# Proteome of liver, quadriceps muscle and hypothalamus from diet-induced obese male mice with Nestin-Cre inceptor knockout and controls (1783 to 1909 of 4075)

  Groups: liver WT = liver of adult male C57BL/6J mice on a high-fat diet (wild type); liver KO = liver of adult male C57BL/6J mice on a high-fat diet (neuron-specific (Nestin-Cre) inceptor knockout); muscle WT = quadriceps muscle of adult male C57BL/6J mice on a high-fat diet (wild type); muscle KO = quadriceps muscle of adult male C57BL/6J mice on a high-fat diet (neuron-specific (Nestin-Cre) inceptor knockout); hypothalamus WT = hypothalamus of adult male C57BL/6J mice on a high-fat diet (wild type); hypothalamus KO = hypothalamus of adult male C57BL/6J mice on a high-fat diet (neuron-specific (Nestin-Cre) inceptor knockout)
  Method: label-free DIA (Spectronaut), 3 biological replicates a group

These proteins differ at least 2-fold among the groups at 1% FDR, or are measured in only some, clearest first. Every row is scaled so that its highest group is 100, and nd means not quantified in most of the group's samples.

  Serpina1d Alpha-1-antitrypsin 1-4  liver WT = 86, liver KO = 78, muscle WT = 100, muscle KO = 78, hypothalamus WT = 27, hypothalamus KO = 16
  Rpl4 Large ribosomal subunit protein uL4  liver WT = 100, liver KO = 95, muscle WT = 59, muscle KO = 65, hypothalamus WT = 26, hypothalamus KO = 24
  MGI:1924672 Glutaredoxin-like protein C5orf63 homolog  liver WT = 52, liver KO = 87, muscle WT = 82, muscle KO = 100, hypothalamus WT = 9, hypothalamus KO = 13
  Lrrc59 Leucine-rich repeat-containing protein 59  liver WT = 100, liver KO = 83, muscle WT = 22, muscle KO = 22, hypothalamus WT = 16, hypothalamus KO = 19
  Cars2 Probable cysteine--tRNA ligase, mitochondrial  liver WT = 30, liver KO = 29, muscle WT = 100, muscle KO = 87, hypothalamus WT = 23, hypothalamus KO = 23
  Abcf2 ATP-binding cassette sub-family F member 2  liver WT = 24, liver KO = 28, muscle WT = 100, muscle KO = 86, hypothalamus WT = 18, hypothalamus KO = 24
  Dennd11 DENN domain-containing protein 11  liver WT = 15, liver KO = 8, muscle WT = nd, muscle KO = nd, hypothalamus WT = 93, hypothalamus KO = 100
  Pex19 Peroxisomal biogenesis factor 19  liver WT = 100, liver KO = 100, muscle WT = 75, muscle KO = 89, hypothalamus WT = 24, hypothalamus KO = 24
  Bckdha Isoform of P50136, 2-oxoisovalerate dehydrogenase subunit alpha  liver WT = 100, liver KO = 82, muscle WT = 46, muscle KO = 40, hypothalamus WT = 16, hypothalamus KO = 16
  Ccs Copper chaperone for superoxide dismutase  liver WT = 100, liver KO = 85, muscle WT = 34, muscle KO = 16, hypothalamus WT = 25, hypothalamus KO = 22
  Lbr Delta(14)-sterol reductase LBR  liver WT = 61, liver KO = 67, muscle WT = 100, muscle KO = 96, hypothalamus WT = 18, hypothalamus KO = 21
  Cstb Cystatin-B  liver WT = 91, liver KO = 100, muscle WT = 24, muscle KO = 27, hypothalamus WT = 72, hypothalamus KO = 69
  Ppp1r14a Protein phosphatase 1 regulatory subunit 14A  liver WT = 10, liver KO = 14, muscle WT = nd, muscle KO = nd, hypothalamus WT = 73, hypothalamus KO = 100
  Dym Dymeclin  liver WT = 32, liver KO = 54, muscle WT = 91, muscle KO = 100, hypothalamus WT = 22, hypothalamus KO = 17
  Tph2 Tryptophan 5-hydroxylase 2  liver WT = 7, liver KO = nd, muscle WT = nd, muscle KO = nd, hypothalamus WT = 100, hypothalamus KO = 98
  Pex6 Peroxisomal ATPase PEX6  liver WT = 93, liver KO = 100, muscle WT = nd, muscle KO = nd, hypothalamus WT = 20, hypothalamus KO = 18
  Uba1 Ubiquitin-like modifier-activating enzyme 1  liver WT = 26, liver KO = 23, muscle WT = 42, muscle KO = 43, hypothalamus WT = 95, hypothalamus KO = 100
  Afdn Afadin  liver WT = 55, liver KO = 54, muscle WT = 26, muscle KO = 23, hypothalamus WT = 96, hypothalamus KO = 100
  Acy3 N-acyl-aromatic-L-amino acid amidohydrolase (carboxylate-forming)  liver WT = 100, liver KO = 32, muscle WT = nd, muscle KO = nd, hypothalamus WT = 8, hypothalamus KO = 6
  Tbck TBC domain-containing protein kinase-like protein  liver WT = 19, liver KO = 5, muscle WT = nd, muscle KO = nd, hypothalamus WT = 100, hypothalamus KO = 93
  Ndufa9 NADH dehydrogenase [ubiquinone] 1 alpha subcomplex subunit 9, mitochondrial  liver WT = 21, liver KO = 27, muscle WT = 96, muscle KO = 100, hypothalamus WT = 26, hypothalamus KO = 25
  Stard10 START domain-containing protein 10  liver WT = 100, liver KO = 34, muscle WT = nd, muscle KO = nd, hypothalamus WT = 9, hypothalamus KO = 14
  C1qbp Complement component 1 Q subcomponent-binding protein, mitochondrial  liver WT = 15, liver KO = 12, muscle WT = 13, muscle KO = 14, hypothalamus WT = 93, hypothalamus KO = 100
  Trip6 Thyroid receptor-interacting protein 6  liver WT = 100, liver KO = 94, muscle WT = 34, muscle KO = 34, hypothalamus WT = 23, hypothalamus KO = 15
  Pex7 Peroxisomal targeting signal 2 receptor  liver WT = 96, liver KO = 100, muscle WT = 31, muscle KO = 42, hypothalamus WT = 19, hypothalamus KO = 15
  Ppt1 Palmitoyl-protein thioesterase 1  liver WT = 95, liver KO = 71, muscle WT = 12, muscle KO = 16, hypothalamus WT = 100, hypothalamus KO = 99
  Pebp1 Phosphatidylethanolamine-binding protein 1  liver WT = 26, liver KO = 23, muscle WT = 98, muscle KO = 100, hypothalamus WT = 92, hypothalamus KO = 99
  Tagln Transgelin  liver WT = 19, liver KO = 18, muscle WT = 92, muscle KO = 100, hypothalamus WT = 21, hypothalamus KO = 20
  Tmem177 Transmembrane protein 177  liver WT = 32, liver KO = 39, muscle WT = 100, muscle KO = 95, hypothalamus WT = 21, hypothalamus KO = 19
  Actr1a Alpha-centractin  liver WT = 22, liver KO = 27, muscle WT = 45, muscle KO = 43, hypothalamus WT = 98, hypothalamus KO = 100
  Lgi4 Leucine-rich repeat LGI family member 4  liver WT = 69, liver KO = 100, muscle WT = nd, muscle KO = nd, hypothalamus WT = 13, hypothalamus KO = 14
  F12 Coagulation factor XII  liver WT = 81, liver KO = 100, muscle WT = 69, muscle KO = 85, hypothalamus WT = 11, hypothalamus KO = 11
  Fam241b Protein FAM241B  liver WT = 14, liver KO = 11, muscle WT = 16, muscle KO = 20, hypothalamus WT = 100, hypothalamus KO = 84
  Hace1 E3 ubiquitin-protein ligase HACE1  liver WT = 7, liver KO = 7, muscle WT = nd, muscle KO = nd, hypothalamus WT = 96, hypothalamus KO = 100
  Galk2 N-acetylgalactosamine kinase  liver WT = 100, liver KO = 97, muscle WT = 19, muscle KO = 18, hypothalamus WT = 45, hypothalamus KO = 48
  Klc2 Isoform of O88448, Kinesin light chain  liver WT = 13, liver KO = 19, muscle WT = 48, muscle KO = 35, hypothalamus WT = 100, hypothalamus KO = 94
  Usp32 Ubiquitin carboxyl-terminal hydrolase 32  liver WT = 9, liver KO = 20, muscle WT = 32, muscle KO = nd, hypothalamus WT = 100, hypothalamus KO = 99
  Fam20b Glycosaminoglycan xylosylkinase  liver WT = 6, liver KO = 9, muscle WT = nd, muscle KO = nd, hypothalamus WT = 100, hypothalamus KO = 71
  Mlf1 Myeloid leukemia factor 1  liver WT = nd, liver KO = nd, muscle WT = 100, muscle KO = 94, hypothalamus WT = 21, hypothalamus KO = 15
  Borcs7 BLOC-1-related complex subunit 7  liver WT = 6, liver KO = 11, muscle WT = nd, muscle KO = nd, hypothalamus WT = 100, hypothalamus KO = 87
  Cp Ceruloplasmin  liver WT = 76, liver KO = 88, muscle WT = 100, muscle KO = 67, hypothalamus WT = 24, hypothalamus KO = 18
  Prep Prolyl endopeptidase  liver WT = 50, liver KO = 49, muscle WT = 100, muscle KO = 97, hypothalamus WT = 25, hypothalamus KO = 25
  Gdi2 Rab GDP dissociation inhibitor beta  liver WT = 38, liver KO = 34, muscle WT = 27, muscle KO = 24, hypothalamus WT = 98, hypothalamus KO = 100
  Phaf1 Phagosome assembly factor 1  liver WT = 7, liver KO = 23, muscle WT = 82, muscle KO = 100, hypothalamus WT = 72, hypothalamus KO = 78
  Eprs1 Bifunctional glutamate/proline--tRNA ligase  liver WT = 53, liver KO = 51, muscle WT = 96, muscle KO = 100, hypothalamus WT = 28, hypothalamus KO = 27
  Chmp4b Charged multivesicular body protein 4b  liver WT = 22, liver KO = 16, muscle WT = 35, muscle KO = 34, hypothalamus WT = 93, hypothalamus KO = 100
  Nsfl1c NSFL1 cofactor p47  liver WT = 24, liver KO = 18, muscle WT = 43, muscle KO = 49, hypothalamus WT = 91, hypothalamus KO = 100
  Tagln3 Transgelin-3  liver WT = nd, liver KO = nd, muscle WT = 4, muscle KO = nd, hypothalamus WT = 92, hypothalamus KO = 100
  Fgf1 Fibroblast growth factor 1  liver WT = 18, liver KO = 22, muscle WT = nd, muscle KO = nd, hypothalamus WT = 100, hypothalamus KO = 97
  Snrpd2 Small nuclear ribonucleoprotein Sm D2  liver WT = 49, liver KO = 38, muscle WT = 10, muscle KO = 26, hypothalamus WT = 90, hypothalamus KO = 100
  Mgll Monoglyceride lipase  liver WT = 72, liver KO = 100, muscle WT = 39, muscle KO = 41, hypothalamus WT = 18, hypothalamus KO = 21
  Mbl1 Mannose-binding protein A  liver WT = 100, liver KO = 39, muscle WT = nd, muscle KO = nd, hypothalamus WT = 6, hypothalamus KO = 9
  Col4a2 Collagen alpha-2(IV) chain  liver WT = 35, liver KO = 24, muscle WT = 67, muscle KO = 100, hypothalamus WT = 14, hypothalamus KO = 18
  Pcyox1l Prenylcysteine oxidase 1-like  liver WT = 4, liver KO = 5, muscle WT = nd, muscle KO = nd, hypothalamus WT = 92, hypothalamus KO = 100
  Mthfs 5-formyltetrahydrofolate cyclo-ligase  liver WT = 100, liver KO = 42, muscle WT = nd, muscle KO = nd, hypothalamus WT = 6, hypothalamus KO = 9
  Kif1c Kinesin-like protein KIF1C  liver WT = 36, liver KO = 50, muscle WT = 100, muscle KO = 88, hypothalamus WT = 15, hypothalamus KO = 11
  Amot Angiomotin  liver WT = 36, liver KO = 4, muscle WT = nd, muscle KO = nd, hypothalamus WT = 100, hypothalamus KO = 96
  Cyp51a1 Lanosterol 14-alpha demethylase  liver WT = 90, liver KO = 100, muscle WT = 18, muscle KO = nd, hypothalamus WT = 15, hypothalamus KO = 15
  Eloc Elongin-C  liver WT = 22, liver KO = 22, muscle WT = 89, muscle KO = 100, hypothalamus WT = 48, hypothalamus KO = 45
  Eef1akmt1 EEF1A lysine methyltransferase 1  liver WT = 18, liver KO = 19, muscle WT = 90, muscle KO = 100, hypothalamus WT = 18, hypothalamus KO = 17
  Cul4a Cullin-4A  liver WT = 69, liver KO = 75, muscle WT = 95, muscle KO = 100, hypothalamus WT = 26, hypothalamus KO = 28
  Pmm2 Phosphomannomutase 2  liver WT = 100, liver KO = 87, muscle WT = 47, muscle KO = 35, hypothalamus WT = 19, hypothalamus KO = 23
  Txlnb Beta-taxilin  liver WT = 6, liver KO = nd, muscle WT = 82, muscle KO = 100, hypothalamus WT = nd, hypothalamus KO = nd
  Prkab2 5'-AMP-activated protein kinase subunit beta-2  liver WT = nd, liver KO = nd, muscle WT = 75, muscle KO = 100, hypothalamus WT = 18, hypothalamus KO = 14
  Ttc7b Tetratricopeptide repeat protein 7B  liver WT = 11, liver KO = 14, muscle WT = nd, muscle KO = 10, hypothalamus WT = 93, hypothalamus KO = 100
  Ndrg3 Protein NDRG3  liver WT = 11, liver KO = 7, muscle WT = 10, muscle KO = 4, hypothalamus WT = 100, hypothalamus KO = 90
  Scaper Isoform of F8VQ70, U1-type domain-containing protein  liver WT = 12, liver KO = nd, muscle WT = nd, muscle KO = nd, hypothalamus WT = 100, hypothalamus KO = 90
  Gstm6 Glutathione S-transferase Mu 6  liver WT = 100, liver KO = 83, muscle WT = nd, muscle KO = nd, hypothalamus WT = 10, hypothalamus KO = 12
  Set Protein SET  liver WT = 56, liver KO = 38, muscle WT = 15, muscle KO = 17, hypothalamus WT = 84, hypothalamus KO = 100
  Lactb Serine beta-lactamase-like protein LACTB, mitochondrial  liver WT = 100, liver KO = 82, muscle WT = 50, muscle KO = 70, hypothalamus WT = 23, hypothalamus KO = 26
  Atpaf2 ATP synthase mitochondrial F1 complex assembly factor 2  liver WT = 38, liver KO = 37, muscle WT = 74, muscle KO = 100, hypothalamus WT = 20, hypothalamus KO = 18
  Capg Isoform of P24452, Capping protein (Actin filament), gelsolin-like  liver WT = 49, liver KO = 58, muscle WT = 100, muscle KO = 89, hypothalamus WT = 14, hypothalamus KO = 14
  Mcu Calcium uniporter protein, mitochondrial  liver WT = 21, liver KO = 22, muscle WT = 91, muscle KO = 100, hypothalamus WT = 67, hypothalamus KO = 73
  Alb Albumin  liver WT = 50, liver KO = 42, muscle WT = 78, muscle KO = 100, hypothalamus WT = 21, hypothalamus KO = 15
  Echdc3 Enoyl-CoA hydratase domain-containing protein 3, mitochondrial  liver WT = 100, liver KO = 68, muscle WT = 5, muscle KO = 8, hypothalamus WT = 7, hypothalamus KO = 6
  Lrp1 Prolow-density lipoprotein receptor-related protein 1  liver WT = 100, liver KO = 90, muscle WT = 34, muscle KO = 25, hypothalamus WT = 96, hypothalamus KO = 91
  Itfg1 T-cell immunomodulatory protein  liver WT = 14, liver KO = 9, muscle WT = nd, muscle KO = nd, hypothalamus WT = 65, hypothalamus KO = 100
  Cep97 Centrosomal protein of 97 kDa  liver WT = 9, liver KO = 13, muscle WT = nd, muscle KO = nd, hypothalamus WT = 100, hypothalamus KO = 90
  Igkv8-21 Ig-like domain-containing protein  liver WT = 65, liver KO = 58, muscle WT = 100, muscle KO = 77, hypothalamus WT = 21, hypothalamus KO = 9
  Dlgap4 Disks large-associated protein 4  liver WT = 13, liver KO = 11, muscle WT = nd, muscle KO = nd, hypothalamus WT = 100, hypothalamus KO = 94
  Mvk Mevalonate kinase  liver WT = 100, liver KO = 62, muscle WT = 19, muscle KO = 16, hypothalamus WT = 23, hypothalamus KO = 22
  Nfia Nuclear factor 1 A-type  liver WT = 100, liver KO = 98, muscle WT = 29, muscle KO = 31, hypothalamus WT = 23, hypothalamus KO = 26
  Prex1 Phosphatidylinositol 3,4,5-trisphosphate-dependent Rac exchanger 1 protein  liver WT = 8, liver KO = 19, muscle WT = nd, muscle KO = nd, hypothalamus WT = 100, hypothalamus KO = 94
  Pex2 Peroxisome biogenesis factor 2  liver WT = 100, liver KO = 96, muscle WT = 74, muscle KO = nd, hypothalamus WT = 13, hypothalamus KO = 13
  Dync1li2 Cytoplasmic dynein 1 light intermediate chain 2  liver WT = 21, liver KO = 20, muscle WT = 25, muscle KO = 28, hypothalamus WT = 93, hypothalamus KO = 100
  Itpk1 Inositol-tetrakisphosphate 1-kinase  liver WT = 60, liver KO = 7, muscle WT = nd, muscle KO = nd, hypothalamus WT = 100, hypothalamus KO = 90
  Srsf11 RRM domain-containing protein  liver WT = 71, liver KO = 80, muscle WT = 14, muscle KO = 15, hypothalamus WT = 98, hypothalamus KO = 100
  Apool MICOS complex subunit Mic27  liver WT = 50, liver KO = 41, muscle WT = 74, muscle KO = 100, hypothalamus WT = 18, hypothalamus KO = 19
  Tjp2 Tight junction protein 2  liver WT = 29, liver KO = 21, muscle WT = nd, muscle KO = nd, hypothalamus WT = 88, hypothalamus KO = 100
  Kifap3 Kinesin-associated protein 3  liver WT = 13, liver KO = 16, muscle WT = 18, muscle KO = 17, hypothalamus WT = 99, hypothalamus KO = 100
  Myh9 Myosin-9  liver WT = 100, liver KO = 84, muscle WT = 17, muscle KO = 22, hypothalamus WT = 30, hypothalamus KO = 32
  Carmil1 F-actin-uncapping protein LRRC16A  liver WT = nd, liver KO = 10, muscle WT = nd, muscle KO = nd, hypothalamus WT = 100, hypothalamus KO = 99
  Baiap2 BAR/IMD domain-containing adapter protein 2  liver WT = 16, liver KO = 14, muscle WT = 47, muscle KO = nd, hypothalamus WT = 85, hypothalamus KO = 100
  Pdgfrb Platelet-derived growth factor receptor beta  liver WT = 31, liver KO = 43, muscle WT = 100, muscle KO = 93, hypothalamus WT = 17, hypothalamus KO = 17
  Rai14 Ankycorbin  liver WT = 27, liver KO = 100, muscle WT = 17, muscle KO = nd, hypothalamus WT = 4, hypothalamus KO = 6
  Lcmt1 Isoform of A0A0U1RNF2, Leucine carboxyl methyltransferase 1  liver WT = 16, liver KO = 25, muscle WT = 80, muscle KO = 100, hypothalamus WT = 81, hypothalamus KO = 87
  Rwdd1 RWD domain-containing protein 1  liver WT = 6, liver KO = nd, muscle WT = nd, muscle KO = nd, hypothalamus WT = 100, hypothalamus KO = 75
  Cyfip1 Cytoplasmic FMR1-interacting protein 1  liver WT = 40, liver KO = 40, muscle WT = 27, muscle KO = 36, hypothalamus WT = 100, hypothalamus KO = 99
  Tom1 Target of Myb1 membrane trafficking protein  liver WT = 23, liver KO = 18, muscle WT = 100, muscle KO = 73, hypothalamus WT = 100, hypothalamus KO = 96
  Stim1 Stromal interaction molecule 1  liver WT = 25, liver KO = 23, muscle WT = 100, muscle KO = 90, hypothalamus WT = 29, hypothalamus KO = 27
  Atg9a Autophagy-related protein 9A  liver WT = 14, liver KO = 18, muscle WT = 100, muscle KO = 98, hypothalamus WT = 46, hypothalamus KO = 49
  Rbm7 RNA-binding protein 7  liver WT = 51, liver KO = 100, muscle WT = 38, muscle KO = nd, hypothalamus WT = 14, hypothalamus KO = 9
  Add3 Gamma-adducin  liver WT = 14, liver KO = 14, muscle WT = 40, muscle KO = 32, hypothalamus WT = 85, hypothalamus KO = 100
  Ddx56 Probable ATP-dependent RNA helicase DDX56  liver WT = 100, liver KO = 66, muscle WT = 36, muscle KO = nd, hypothalamus WT = 14, hypothalamus KO = 11
  Arhgap21 Rho GTPase-activating protein 21  liver WT = 6, liver KO = 6, muscle WT = nd, muscle KO = nd, hypothalamus WT = 100, hypothalamus KO = 70
  Ecpas Proteasome adapter and scaffold protein ECM29  liver WT = 26, liver KO = 26, muscle WT = 81, muscle KO = 100, hypothalamus WT = 25, hypothalamus KO = 25
  Cast Calpastatin  liver WT = 55, liver KO = 50, muscle WT = 100, muscle KO = 97, hypothalamus WT = 21, hypothalamus KO = 26
  Nudt13 NAD(P)H pyrophosphatase NUDT13, mitochondrial  liver WT = 27, liver KO = 33, muscle WT = 100, muscle KO = 91, hypothalamus WT = 14, hypothalamus KO = 12
  Cluh Isoform of Q5SW19, Clustered mitochondria protein homolog  liver WT = 96, liver KO = 100, muscle WT = 36, muscle KO = 30, hypothalamus WT = 23, hypothalamus KO = 21
  Gna12 Guanine nucleotide-binding protein subunit alpha-12  liver WT = 14, liver KO = 12, muscle WT = nd, muscle KO = nd, hypothalamus WT = 83, hypothalamus KO = 100
  Trim25 E3 ubiquitin/ISG15 ligase TRIM25  liver WT = 97, liver KO = 100, muscle WT = 26, muscle KO = 16, hypothalamus WT = 8, hypothalamus KO = 9
  Ftl1 Ferritin light chain 1  liver WT = 100, liver KO = 83, muscle WT = 21, muscle KO = 29, hypothalamus WT = 20, hypothalamus KO = 21
  Cfp Properdin  liver WT = 98, liver KO = 100, muscle WT = 55, muscle KO = 92, hypothalamus WT = 13, hypothalamus KO = 10
  Lgals9 Galectin-9  liver WT = 100, liver KO = 84, muscle WT = nd, muscle KO = nd, hypothalamus WT = 12, hypothalamus KO = 16
  Usp47 Ubiquitin carboxyl-terminal hydrolase 47  liver WT = 36, liver KO = 35, muscle WT = 97, muscle KO = 100, hypothalamus WT = 26, hypothalamus KO = 26
  Dock7 Dedicator of cytokinesis protein 7  liver WT = 41, liver KO = 44, muscle WT = 14, muscle KO = 17, hypothalamus WT = 96, hypothalamus KO = 100
  Atp5mg ATP synthase F(0) complex subunit g, mitochondrial  liver WT = 24, liver KO = 25, muscle WT = 82, muscle KO = 100, hypothalamus WT = 21, hypothalamus KO = 20
  Anxa6 Isoform of P14824, Annexin  liver WT = 24, liver KO = 23, muscle WT = 96, muscle KO = 100, hypothalamus WT = 26, hypothalamus KO = 30
  Yars Isoform of Q91WQ3, Tyrosine--tRNA ligase  liver WT = 30, liver KO = 27, muscle WT = 72, muscle KO = 70, hypothalamus WT = 98, hypothalamus KO = 100
  Atg14 Beclin 1-associated autophagy-related key regulator  liver WT = 15, liver KO = 11, muscle WT = nd, muscle KO = nd, hypothalamus WT = 100, hypothalamus KO = 74
  Nedd8 Ubiquitin-like protein NEDD8  liver WT = 27, liver KO = 15, muscle WT = 10, muscle KO = 16, hypothalamus WT = 80, hypothalamus KO = 100
  Pafah1b1 Platelet-activating factor acetylhydrolase IB subunit beta  liver WT = 21, liver KO = 29, muscle WT = 100, muscle KO = 97, hypothalamus WT = 74, hypothalamus KO = 72
  Plxna2 Plexin-A2  liver WT = 12, liver KO = 19, muscle WT = 38, muscle KO = 53, hypothalamus WT = 100, hypothalamus KO = 70
  Ppp1r16a Protein phosphatase 1 regulatory subunit 16A  liver WT = 8, liver KO = 8, muscle WT = nd, muscle KO = nd, hypothalamus WT = 93, hypothalamus KO = 100
  Ube2g2 Ubiquitin-conjugating enzyme E2 G2  liver WT = 36, liver KO = 45, muscle WT = 100, muscle KO = 76, hypothalamus WT = 18, hypothalamus KO = 16
  Rdh7 Retinol dehydrogenase 7  liver WT = 100, liver KO = 53, muscle WT = nd, muscle KO = nd, hypothalamus WT = nd, hypothalamus KO = 8
  Ptbp3 Polypyrimidine tract-binding protein 3  liver WT = 22, liver KO = 100, muscle WT = 3, muscle KO = 40, hypothalamus WT = 4, hypothalamus KO = 19